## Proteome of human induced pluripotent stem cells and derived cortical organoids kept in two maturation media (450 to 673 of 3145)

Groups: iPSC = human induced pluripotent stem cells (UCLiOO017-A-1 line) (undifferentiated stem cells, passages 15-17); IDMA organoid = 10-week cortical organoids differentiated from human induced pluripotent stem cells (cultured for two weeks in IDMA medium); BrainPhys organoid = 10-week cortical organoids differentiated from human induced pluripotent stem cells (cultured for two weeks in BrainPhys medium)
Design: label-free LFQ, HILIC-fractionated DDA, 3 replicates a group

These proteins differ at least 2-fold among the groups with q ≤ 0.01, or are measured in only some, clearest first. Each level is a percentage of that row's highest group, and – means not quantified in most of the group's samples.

| Symbol | Name | iPSC | IDMA organoid | BrainPhys organoid |
| --- | --- | --- | --- | --- |
| URB1 | Nucleolar pre-ribosomal-associated protein 1 | 100 | 7 | – |
| RSL1D1 | Ribosomal L1 domain-containing protein 1 | 100 | 13 | 11 |
| RPL29 | Large ribosomal subunit protein eL29 | 100 | 16 | 4 |
| TNRC6B | Trinucleotide repeat-containing gene 6B protein | 100 | 6 | – |
| CLCN3 | H(+)/Cl(-) exchange transporter 3 | 9 | 48 | 100 |
| CALB1 | Calbindin | 31 | 100 | 6 |
| CAMKK2 | Calcium/calmodulin-dependent protein kinase kinase 2 | 6 | 79 | 100 |
| TAF4 | Transcription initiation factor TFIID subunit 4 | 100 | 3 | – |
| FCHSD2 | F-BAR and double SH3 domains protein 2 | – | 100 | 7 |
| IDH3A | Isocitrate dehydrogenase [NAD] subunit alpha, mitochondrial | 9 | 50 | 100 |
| YWHAQ | 14-3-3 protein theta | 11 | 100 | 63 |
| GSTM2 | Glutathione S-transferase Mu 2 | 11 | 72 | 100 |
| SNW1 | SNW domain-containing protein 1 | 100 | 30 | 9 |
| GTF2F1 | General transcription factor IIF subunit 1 | 100 | 36 | 6 |
| MFGE8 | Lactadherin | 100 | 18 | 5 |
| NIT2 | Omega-amidase NIT2 | 13 | 100 | 94 |
| DAAM1 | Disheveled-associated activator of morphogenesis 1 | 10 | 100 | 70 |
| WDCP | WD repeat and coiled-coil-containing protein | 100 | 8 | – |
| RRP1B | Ribosomal RNA processing protein 1 homolog B | 100 | 15 | 7 |
| SMC2 | Structural maintenance of chromosomes protein 2 | 100 | 6 | 6 |
| REXO4 | RNA exonuclease 4 | 100 | 8 | – |
| RAB22A | Ras-related protein Rab-22A | 9 | 100 | 82 |
| RRP12 | RRP12-like protein | 100 | 13 | 10 |
| PLS3 | Plastin-3 | 100 | 6 | 5 |
| CROCC | Rootletin | 100 | 10 | – |
| SYNGR1 | Synaptogyrin-1 | 8 | 56 | 100 |
| PUM3 | Pumilio homolog 3 | 100 | 11 | 9 |
| PSMD5 | 26S proteasome non-ATPase regulatory subunit 5 | 100 | 23 | 7 |
| ZPR1 | Zinc finger protein ZPR1 | 100 | 39 | 11 |
| ARHGEF12 | Rho guanine nucleotide exchange factor 12 | 10 | 100 | 55 |
| RAC1/RAC2 | Ras-related C3 botulinum toxin substrate 1 | 11 | 100 | 87 |
| CADM4 | Cell adhesion molecule 4 | 11 | 100 | 100 |
| EP400 | E1A-binding protein p400 | 100 | 9 | 3 |
| NCAPG | Condensin complex subunit 3 | 100 | 2 | 8 |
| XPO4 | Exportin-4 | 100 | 36 | 10 |
| NOL7 | U3 small nucleolar RNA-associated protein NOL7 | 100 | 9 | – |
| WDR7 | WD repeat-containing protein 7 | 11 | 73 | 100 |
| MYCBP | c-Myc-binding protein | 100 | 5 | – |
| ENAH | Protein enabled homolog | 100 | 32 | 12 |
| NFRKB | Nuclear factor related to kappa-B-binding protein | 100 | 7 | – |
| CAMK1D | Calcium/calmodulin-dependent protein kinase type 1D | 12 | 100 | 53 |
| RAP1GDS1 | Rap1 GTPase-GDP dissociation stimulator 1 | 12 | 83 | 100 |
| VIM | Vimentin | 9 | 100 | 71 |
| RPAP3 | RNA polymerase II-associated protein 3 | 100 | 25 | 5 |
| MPDZ | Multiple PDZ domain protein | 100 | 36 | 8 |
| NEDD4L | E3 ubiquitin-protein ligase NEDD4-like | 12 | 100 | 81 |
| POLDIP3 | Polymerase delta-interacting protein 3 | 100 | 55 | 9 |
| CYB5R1 | NADH-cytochrome b5 reductase 1 | 8 | 41 | 100 |
| SMC5 | Structural maintenance of chromosomes protein 5 | 100 | 7 | 7 |
| RTN3 | Reticulon-3 | 15 | 100 | 90 |
| MCF2L | Guanine nucleotide exchange factor DBS | 8 | 84 | 100 |
| GOLGA5 | Golgin subfamily A member 5 | 100 | 73 | 8 |
| ACAD9 | Complex I assembly factor ACAD9, mitochondrial | 13 | 65 | 100 |
| ITPR2 | Inositol 1,4,5-trisphosphate-gated calcium channel ITPR2 | 100 | 6 | – |
| NUP153 | Nuclear pore complex protein Nup153 | 100 | 26 | 6 |
| APOE | Apolipoprotein E | 100 | 6 | 26 |
| CAD | Multifunctional protein CAD | 100 | 11 | 14 |
| STK26 | Serine/threonine-protein kinase 26 | 100 | 11 | 6 |
| AASS | Alpha-aminoadipic semialdehyde synthase, mitochondrial | 100 | 7 | 9 |
| RAB10 | Ras-related protein Rab-10 | 12 | 78 | 100 |
| PRRC2B | Protein PRRC2B | 100 | 20 | 10 |
| SF3A3 | Splicing factor 3A subunit 3 | 100 | 36 | 13 |
| WDR3 | WD repeat-containing protein 3 | 100 | 15 | 13 |
| ELAC2 | Zinc phosphodiesterase ELAC protein 2 | 100 | 8 | 3 |
| TMEFF1 | Tomoregulin-1 | 9 | 100 | 73 |
| GNAI1 | Guanine nucleotide-binding protein G(i) subunit alpha-1 | 3 | 100 | 93 |
| FMNL2 | Formin-like protein 2 | 10 | 85 | 100 |
| TMX4 | Thioredoxin-related transmembrane protein 4 | 8 | 76 | 100 |
| MARCHF5 | E3 ubiquitin-protein ligase MARCHF5 | 10 | 62 | 100 |
| BOD1L1 | Biorientation of chromosomes in cell division protein 1-like 1 | 100 | 11 | – |
| NT5DC1 | 5'-nucleotidase domain-containing protein 1 | 100 | 9 | 7 |
| RUFY3 | Protein RUFY3 | 4 | 100 | 96 |
| PRKRA | Interferon-inducible double-stranded RNA-dependent protein kinase activator A | 14 | 100 | 80 |
| PACSIN3 | Protein kinase C and casein kinase substrate in neurons protein 3 | 100 | 6 | 18 |
| YBX3 | Y-box-binding protein 3 | 100 | 19 | 13 |
| ATP5F1EP2/ATP5F1E | ATP synthase subunit epsilon-like protein, mitochondrial | 8 | 100 | 62 |
| DNAAF5 | Dynein axonemal assembly factor 5 | 100 | 5 | – |
| RCC2 | Protein RCC2 | 100 | 9 | 8 |
| AATF | Protein AATF | 100 | 11 | – |
| MLH1 | DNA mismatch repair protein Mlh1 | 100 | 21 | 9 |
| CS | Citrate synthase, mitochondrial | 15 | 76 | 100 |
| CYFIP2 | Cytoplasmic FMR1-interacting protein 2 | 15 | 100 | 74 |
| VPS11 | Vacuolar protein sorting-associated protein 11 homolog | 13 | 90 | 100 |
| RAB5C | Ras-related protein Rab-5C | 11 | 42 | 100 |
| SRC | Proto-oncogene tyrosine-protein kinase Src | 12 | 100 | 81 |
| EXOSC10 | Exosome complex component 10 | 100 | 15 | 8 |
| PTPN12 | Tyrosine-protein phosphatase non-receptor type 12 | 100 | 11 | – |
| PLPPR3 | Phospholipid phosphatase-related protein type 3 | 12 | 100 | 57 |
| ZNF622 | Cytoplasmic 60S subunit biogenesis factor ZNF622 | 100 | 10 | 7 |
| NAA50 | N-alpha-acetyltransferase 50 | 100 | 14 | 11 |
| HEXIM1 | Protein HEXIM1 | 100 | 21 | 8 |
| RRS1 | Ribosome biogenesis regulatory protein homolog | 100 | 5 | – |
| ZMYM4 | Zinc finger MYM-type protein 4 | 100 | 16 | 7 |
| XRN2 | 5'-3' exoribonuclease 2 | 100 | 19 | 14 |
| BCS1L | Mitochondrial chaperone BCS1 | 11 | 44 | 100 |
| RPF2 | Ribosome production factor 2 homolog | 100 | 17 | 11 |
| ZNF644 | Zinc finger protein 644 | 100 | 9 | – |
| BYSL | Bystin | 100 | 9 | – |
| ATP6V0A1 | V-type proton ATPase 116 kDa subunit a 1 | 12 | 47 | 100 |
| ZC3H11A | Zinc finger CCCH domain-containing protein 11A | 100 | 9 | – |
| BLVRA | Biliverdin reductase A | 13 | 67 | 100 |
| WBP11 | WW domain-binding protein 11 | 100 | 34 | 12 |
| ARRB1 | Beta-arrestin-1 | 15 | 100 | 97 |
| ADSL | Adenylosuccinate lyase | 100 | 13 | 18 |
| RANBP6 | Ran-binding protein 6 | 6 | 100 | 93 |
| HSPA4L | Heat shock 70 kDa protein 4L | 6 | 100 | 80 |
| ETFDH | Electron transfer flavoprotein-ubiquinone oxidoreductase, mitochondrial | 6 | 36 | 100 |
| SMARCA1 | SWI/SNF-related matrix-associated actin-dependent regulator of chromatin subfamily A member 1 | 100 | 42 | 11 |
| IMP4 | U3 small nucleolar ribonucleoprotein protein IMP4 | 100 | 9 | 6 |
| EFNB3 | Ephrin-B3 | – | 100 | 7 |
| KIF5C | Kinesin heavy chain isoform 5C | 14 | 100 | 83 |
| ATP2B1 | Plasma membrane calcium-transporting ATPase 1 | 13 | 36 | 100 |
| RCOR2 | REST corepressor 2 | 100 | 9 | 7 |
| IDH3B | Isocitrate dehydrogenase [NAD] subunit beta, mitochondrial | 13 | 50 | 100 |
| CAMSAP2 | Calmodulin-regulated spectrin-associated protein 2 | 13 | 100 | 59 |
| IPO4 | Importin-4 | 100 | 5 | 4 |
| MAPRE2 | Microtubule-associated protein RP/EB family member 2 | 13 | 85 | 100 |
| RBM3 | RNA-binding protein 3 | 100 | 32 | 9 |
| WASF3 | Actin-binding protein WASF3 | 13 | 100 | 55 |
| PBRM1 | Protein polybromo-1 | 100 | 28 | 11 |
| GDAP1 | Ganglioside-induced differentiation-associated protein 1 | 14 | 75 | 100 |
| CWC27 | Spliceosome-associated protein CWC27 homolog | 100 | 10 | – |
| GNL3 | Guanine nucleotide-binding protein-like 3 | 100 | 16 | 10 |
| MECP2 | Methyl-CpG-binding protein 2 | 12 | 100 | 46 |
| MED1 | Mediator of RNA polymerase II transcription subunit 1 | 100 | 57 | 10 |
| RBBP6 | E3 ubiquitin-protein ligase RBBP6 | 100 | 21 | 7 |
| UGDH | UDP-glucose 6-dehydrogenase | 100 | 13 | 8 |
| DNAJC9 | DnaJ homolog subfamily C member 9 | 100 | 11 | – |
| EPS15 | Epidermal growth factor receptor substrate 15 | 100 | 9 | – |
| MRTO4 | mRNA turnover protein 4 homolog | 100 | 13 | 11 |
| NUP214 | Nuclear pore complex protein Nup214 | 100 | 34 | 6 |
| BTF3 | Transcription factor BTF3 | 100 | 8 | – |
| STAG2 | Cohesin subunit SA-2 | 100 | 40 | 9 |
| UNG | Uracil-DNA glycosylase | 100 | 13 | 10 |
| DCXR | L-xylulose reductase | 10 | 55 | 100 |
| HMGB3 | High mobility group protein B3 | 100 | 31 | 11 |
| ACO2 | Aconitate hydratase, mitochondrial | 13 | 72 | 100 |
| CASK | Peripheral plasma membrane protein CASK | 14 | 100 | 61 |
| PYM1 | Partner of Y14 and mago | 100 | 24 | 13 |
| ATF7IP | Activating transcription factor 7-interacting protein 1 | 100 | 8 | – |
| WDR36 | WD repeat-containing protein 36 | 100 | 14 | 10 |
| QRICH1 | Transcriptional regulator QRICH1 | 100 | 35 | 14 |
| MOV10 | Helicase MOV-10 | 100 | 3 | – |
| LRRN1 | Leucine-rich repeat neuronal protein 1 | 100 | 9 | – |
| GTF2F2 | General transcription factor IIF subunit 2 | 100 | 50 | 6 |
| ELOA | Elongin-A | 100 | 16 | 12 |
| PLCB3 | 1-phosphatidylinositol 4,5-bisphosphate phosphodiesterase beta-3 | 100 | 14 | 10 |
| SON | Protein SON | 100 | 40 | 14 |
| PNISR | Arginine/serine-rich protein PNISR | 100 | 10 | – |
| BAG3 | BAG family molecular chaperone regulator 3 | 100 | 7 | 4 |
| LSG1 | Large subunit GTPase 1 homolog | 100 | 20 | 10 |
| VPS26B | Vacuolar protein sorting-associated protein 26B | 14 | 92 | 100 |
| DHX29 | ATP-dependent RNA helicase DHX29 | 100 | 17 | 15 |
| TMPO | Lamina-associated polypeptide 2, isoform alpha | 100 | 31 | 13 |
| KIF11 | Kinesin-like protein KIF11 | 100 | 7 | – |
| ZGPAT | Zinc finger CCCH-type with G patch domain-containing protein | 100 | 9 | – |
| TRIM24 | Transcription intermediary factor 1-alpha | 100 | 21 | 9 |
| PIP5K1C | Phosphatidylinositol 4-phosphate 5-kinase type-1 gamma | 13 | 84 | 100 |
| TRIP13 | Pachytene checkpoint protein 2 homolog | 100 | 4 | 9 |
| SELENOH | Selenoprotein H | 100 | 31 | 11 |
| GLS | Glutaminase kidney isoform, mitochondrial | 6 | 35 | 100 |
| PHF23 | PHD finger protein 23 | 100 | 9 | – |
| ANKRD17 | Ankyrin repeat domain-containing protein 17 | 100 | 25 | 11 |
| PRCP | Lysosomal Pro-X carboxypeptidase | 8 | 100 | 92 |
| IDE | Insulin-degrading enzyme | 100 | 13 | 17 |
| ARSB | Arylsulfatase B | 11 | 78 | 100 |
| DHX8 | ATP-dependent RNA helicase DHX8 | 100 | 11 | – |
| SFXN1 | Sideroflexin-1 | 14 | 73 | 100 |
| ATP5PF | ATP synthase peripheral stalk subunit F6, mitochondrial | 100 | 10 | 13 |
| ZEB2 | Zinc finger E-box-binding homeobox 2 | – | 100 | 8 |
| DDAH1 | N(G),N(G)-dimethylarginine dimethylaminohydrolase 1 | 8 | 100 | 67 |
| NOVA2 | RNA-binding protein Nova-2 | 16 | 100 | 87 |
| NIPSNAP2 | Protein NipSnap homolog 2 | 9 | 100 | 88 |
| TMOD3 | Tropomodulin-3 | 100 | 11 | 9 |
| RAD21 | Double-strand-break repair protein rad21 homolog | 100 | 28 | 12 |
| BUD13 | BUD13 homolog | 100 | 11 | – |
| IAH1 | Isoamyl acetate-hydrolyzing esterase 1 homolog | 8 | 100 | 43 |
| PCYOX1L | Prenylcysteine oxidase 1-like | 13 | 56 | 100 |
| NDUFV1 | NADH dehydrogenase [ubiquinone] flavoprotein 1, mitochondrial | 17 | 59 | 100 |
| CAST | Calpastatin | 100 | 10 | – |
| CLIP2 | CAP-Gly domain-containing linker protein 2 | 16 | 100 | 60 |
| SF3B1 | Splicing factor 3B subunit 1 | 100 | 32 | 16 |
| STAT5B | Signal transducer and activator of transcription 5B | 100 | 24 | 7 |
| UNC13A | Protein unc-13 homolog A | 9 | 89 | 100 |
| FTSJ3 | pre-rRNA 2'-O-ribose RNA methyltransferase FTSJ3 | 100 | 7 | 9 |
| DDX50 | ATP-dependent RNA helicase DDX50 | 100 | 25 | 13 |
| MTA3 | Metastasis-associated protein MTA3 | 100 | 8 | 7 |
| PCF11 | Pre-mRNA cleavage complex 2 protein Pcf11 | 100 | 9 | – |
| ANXA11 | Annexin A11 | 100 | 15 | 46 |
| AKAP1 | A-kinase anchor protein 1, mitochondrial | 100 | 13 | 5 |
| OXCT1 | Succinyl-CoA:3-ketoacid coenzyme A transferase 1, mitochondrial | 8 | 34 | 100 |
| AP3B1 | AP-3 complex subunit beta-1 | 100 | 10 | 18 |
| CHAMP1 | Chromosome alignment-maintaining phosphoprotein 1 | 100 | 63 | 11 |
| PCNA | Proliferating cell nuclear antigen | 100 | 14 | – |
| PRXL2B | Prostamide/prostaglandin F synthase | 11 | 100 | 100 |
| MICAL3 | [F-actin]-monooxygenase MICAL3 | 16 | 100 | 91 |
| EPHB2 | Ephrin type-B receptor 2 | 11 | 93 | 100 |
| DLG4 | Disks large homolog 4 | 16 | 100 | 88 |
| HEATR1 | HEAT repeat-containing protein 1 | 100 | 14 | 14 |
| HIVEP2 | Transcription factor HIVEP2 | – | 100 | 6 |
| RAB6A | Ras-related protein Rab-6A | 14 | 72 | 100 |
| ATP6V1H | V-type proton ATPase subunit H | 16 | 99 | 100 |
| VCAN | Versican core protein | 14 | 100 | 61 |
| FARP1 | FERM, ARHGEF and pleckstrin domain-containing protein 1 | 14 | 100 | 87 |
| IK | Protein Red | 100 | 48 | 7 |
| RBM34 | RNA-binding protein 34 | 100 | 9 | 39 |
| DDX18 | ATP-dependent RNA helicase DDX18 | 100 | 10 | 11 |
| MSH3 | DNA mismatch repair protein Msh3 | 100 | 13 | 22 |
| ASAP3 | Arf-GAP with SH3 domain, ANK repeat and PH domain-containing protein 3 | 100 | 10 | – |
| PFAS | Phosphoribosylformylglycinamidine synthase | 100 | 18 | 17 |
| IGSF8 | Immunoglobulin superfamily member 8 | 16 | 100 | 87 |
| SLC2A3/SLC2A14 | Solute carrier family 2, facilitated glucose transporter member 3 | 100 | 12 | 24 |
| ATP6V0D1 | V-type proton ATPase subunit d 1 | 11 | 40 | 100 |
| CNOT3 | CCR4-NOT transcription complex subunit 3 | 100 | 32 | 10 |
| MARK1 | Serine/threonine-protein kinase MARK1 | 16 | 100 | 81 |
| RAB39B | Ras-related protein Rab-39B | 12 | 91 | 100 |
| RHOA | Transforming protein RhoA | 14 | 68 | 100 |
| SF3A1 | Splicing factor 3A subunit 1 | 100 | 27 | 17 |
| FADS2 | Acyl-CoA 6-desaturase | 100 | 27 | 11 |
| BASP1 | Brain acid soluble protein 1 | 11 | 100 | 59 |
| SIPA1L1 | Signal-induced proliferation-associated 1-like protein 1 | 100 | 27 | 6 |
| ADNP | Activity-dependent neuroprotector homeobox protein | 100 | 60 | 17 |
| HAGH | Hydroxyacylglutathione hydrolase, mitochondrial | 14 | 88 | 100 |
| DDX20 | Probable ATP-dependent RNA helicase DDX20 | 100 | 20 | 16 |